# Phosphorylation sites in brains of wild-type and K3 tauopathy mice given anti-Tau antibodies

K3 mice express human Tau (1N4R isoform) carrying the K369I mutation, which causes frontotemporal dementia, and they develop Tau pathology and neuronal dysfunction. Male K3 mice received a vehicle, the new pan-Tau antibody RNJ1 (which preferentially binds human Tau), HJ8.5 (the murine version of the clinically tested antibody tilavonemab), or both antibodies together. Wild-type mice given the vehicle serve as the reference. Left brain hemispheres without cerebellum were digested, and phosphopeptides were enriched and quantified with isobaric tags.

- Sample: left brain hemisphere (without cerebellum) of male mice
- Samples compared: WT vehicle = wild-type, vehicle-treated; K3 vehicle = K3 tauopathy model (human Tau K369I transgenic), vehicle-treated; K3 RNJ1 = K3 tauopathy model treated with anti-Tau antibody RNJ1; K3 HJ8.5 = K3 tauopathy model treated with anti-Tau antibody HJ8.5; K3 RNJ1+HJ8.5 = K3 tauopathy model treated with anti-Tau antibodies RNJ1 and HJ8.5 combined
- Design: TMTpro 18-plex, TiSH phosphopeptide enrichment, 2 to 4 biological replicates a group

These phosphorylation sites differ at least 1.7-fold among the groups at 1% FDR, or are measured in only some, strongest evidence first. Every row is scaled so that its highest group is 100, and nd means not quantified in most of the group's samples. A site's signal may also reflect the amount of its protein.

- MAPT S721 Microtubule-associated protein tau [A2A5Y6] | WT vehicle = 25, K3 vehicle = 95, K3 RNJ1 = 93, K3 HJ8.5 = 96, K3 RNJ1+HJ8.5 = 100
- MAPT T525 Microtubule-associated protein tau [A2A5Y6] | WT vehicle = 24, K3 vehicle = 89, K3 RNJ1 = 100, K3 HJ8.5 = 93, K3 RNJ1+HJ8.5 = 87
- MAPT S507 Microtubule-associated protein tau [A2A5Y6] | WT vehicle = 34, K3 vehicle = 100, K3 RNJ1 = 94, K3 HJ8.5 = 90, K3 RNJ1+HJ8.5 = 88
- MAPT S712 Microtubule-associated protein tau [A2A5Y6] | WT vehicle = 35, K3 vehicle = 100, K3 RNJ1 = 92, K3 HJ8.5 = 96, K3 RNJ1+HJ8.5 = 82
- MAPT S510 Microtubule-associated protein tau [A2A5Y6] | WT vehicle = 37, K3 vehicle = 100, K3 RNJ1 = 93, K3 HJ8.5 = 97, K3 RNJ1+HJ8.5 = 80
- MAPT S704 Microtubule-associated protein tau [A2A5Y6] | WT vehicle = 39, K3 vehicle = 100, K3 RNJ1 = 91, K3 HJ8.5 = 93, K3 RNJ1+HJ8.5 = 75
- MAPT S522 Microtubule-associated protein tau [A2A5Y6] | WT vehicle = 41, K3 vehicle = 88, K3 RNJ1 = 90, K3 HJ8.5 = 96, K3 RNJ1+HJ8.5 = 100
- MAPT T520 Microtubule-associated protein tau [A2A5Y6] | WT vehicle = 45, K3 vehicle = 95, K3 RNJ1 = 91, K3 HJ8.5 = 100, K3 RNJ1+HJ8.5 = 93
- MAPT T711 Microtubule-associated protein tau [A2A5Y6] | WT vehicle = 39, K3 vehicle = 100, K3 RNJ1 = 92, K3 HJ8.5 = 87, K3 RNJ1+HJ8.5 = 72
- MAPT S506 Microtubule-associated protein tau [A2A5Y6] | WT vehicle = 41, K3 vehicle = 85, K3 RNJ1 = 93, K3 HJ8.5 = 83, K3 RNJ1+HJ8.5 = 100
- Plcb1 S477 1-phosphatidylinositol 4,5-bisphosphate phosphodiesterase beta-1 [Q9Z1B3] | WT vehicle = 100, K3 vehicle = 52, K3 RNJ1 = 48, K3 HJ8.5 = 55, K3 RNJ1+HJ8.5 = 48
- MAPT S708 Microtubule-associated protein tau [A2A5Y6] | WT vehicle = 45, K3 vehicle = 100, K3 RNJ1 = 95, K3 HJ8.5 = 90, K3 RNJ1+HJ8.5 = 72
- MAPT T571 Microtubule-associated protein tau [A2A5Y6] | WT vehicle = 30, K3 vehicle = 55, K3 RNJ1 = 56, K3 HJ8.5 = 65, K3 RNJ1+HJ8.5 = 100
- MAPT S570 Microtubule-associated protein tau [A2A5Y6] | WT vehicle = 32, K3 vehicle = 57, K3 RNJ1 = 58, K3 HJ8.5 = 65, K3 RNJ1+HJ8.5 = 100
- Ubxn6 S78 UBX domain-containing protein 6 [Q99PL6] | WT vehicle = 39, K3 vehicle = 36, K3 RNJ1 = 42, K3 HJ8.5 = 44, K3 RNJ1+HJ8.5 = 100
- Mb21d2 S376 Protein MB21D2 [Q8C525] | WT vehicle = 46, K3 vehicle = 54, K3 RNJ1 = 67, K3 HJ8.5 = 100, K3 RNJ1+HJ8.5 = 81
- Canx S56 Calnexin [P35564] | WT vehicle = 48, K3 vehicle = 100, K3 RNJ1 = 96, K3 HJ8.5 = 87, K3 RNJ1+HJ8.5 = 91
- Plcb1 S853 1-phosphatidylinositol 4,5-bisphosphate phosphodiesterase beta-1 [Q9Z1B3] | WT vehicle = 100, K3 vehicle = 59, K3 RNJ1 = 64, K3 HJ8.5 = 66, K3 RNJ1+HJ8.5 = 55
- Shank3 S482 SH3 and multiple ankyrin repeat domains protein 3 [Q4ACU6] | WT vehicle = 100, K3 vehicle = 75, K3 RNJ1 = 73, K3 HJ8.5 = 60, K3 RNJ1+HJ8.5 = 54
- Kiaa1671 S166 Uncharacterized protein KIAA1671 [Q8BRV5] | WT vehicle = 53, K3 vehicle = 49, K3 RNJ1 = 48, K3 HJ8.5 = 59, K3 RNJ1+HJ8.5 = 100
- Rasgrp2 S575 RAS guanyl-releasing protein 2 [Q9QUG9] | WT vehicle = 54, K3 vehicle = 57, K3 RNJ1 = 57, K3 HJ8.5 = 66, K3 RNJ1+HJ8.5 = 100
- Dpysl4 S570 Dihydropyrimidinase-related protein 4 [O35098] | WT vehicle = 52, K3 vehicle = 100, K3 RNJ1 = 93, K3 HJ8.5 = 89, K3 RNJ1+HJ8.5 = 88
- Lzts1 S233 Leucine zipper putative tumor suppressor 1 [P60853] | WT vehicle = 52, K3 vehicle = 51, K3 RNJ1 = 50, K3 HJ8.5 = 62, K3 RNJ1+HJ8.5 = 100
- Prrt2 S255 Proline-rich transmembrane protein 2 [E9PUL5] | WT vehicle = 69, K3 vehicle = 54, K3 RNJ1 = 63, K3 HJ8.5 = 49, K3 RNJ1+HJ8.5 = 100
- Dpysl3 T514 Dihydropyrimidinase-like 3 [Q62188] | WT vehicle = 57, K3 vehicle = 94, K3 RNJ1 = 95, K3 HJ8.5 = 100, K3 RNJ1+HJ8.5 = 92
- Agap2 S1171 Arf-GAP with GTPase, ANK repeat and PH domain-containing protein 2 [Q3UHD9] | WT vehicle = 57, K3 vehicle = 59, K3 RNJ1 = 61, K3 HJ8.5 = 61, K3 RNJ1+HJ8.5 = 100
- Nefm S723 Neurofilament medium polypeptide [P08553] | WT vehicle = 100, K3 vehicle = 69, K3 RNJ1 = 76, K3 HJ8.5 = 69, K3 RNJ1+HJ8.5 = 57
- Nefm T565 Neurofilament medium polypeptide [P08553] | WT vehicle = 100, K3 vehicle = 69, K3 RNJ1 = 79, K3 HJ8.5 = 58, K3 RNJ1+HJ8.5 = 60

Tau phosphosites are much higher in every K3 group than in wild-type brain. The wild-type signal likely comes from endogenous mouse Tau peptides that share sequence with the human transgene. Wild-type brain has higher levels of Plcb1 S477 and S853 and of neurofilament medium (Nefm) S723 and T565. The single-antibody groups stay close to untreated K3 mice for most Tau sites, while the combination group is lower at several sites and about twice as high at S570 and T571. The combination group comes from only 2 mice, against 4 in each other group.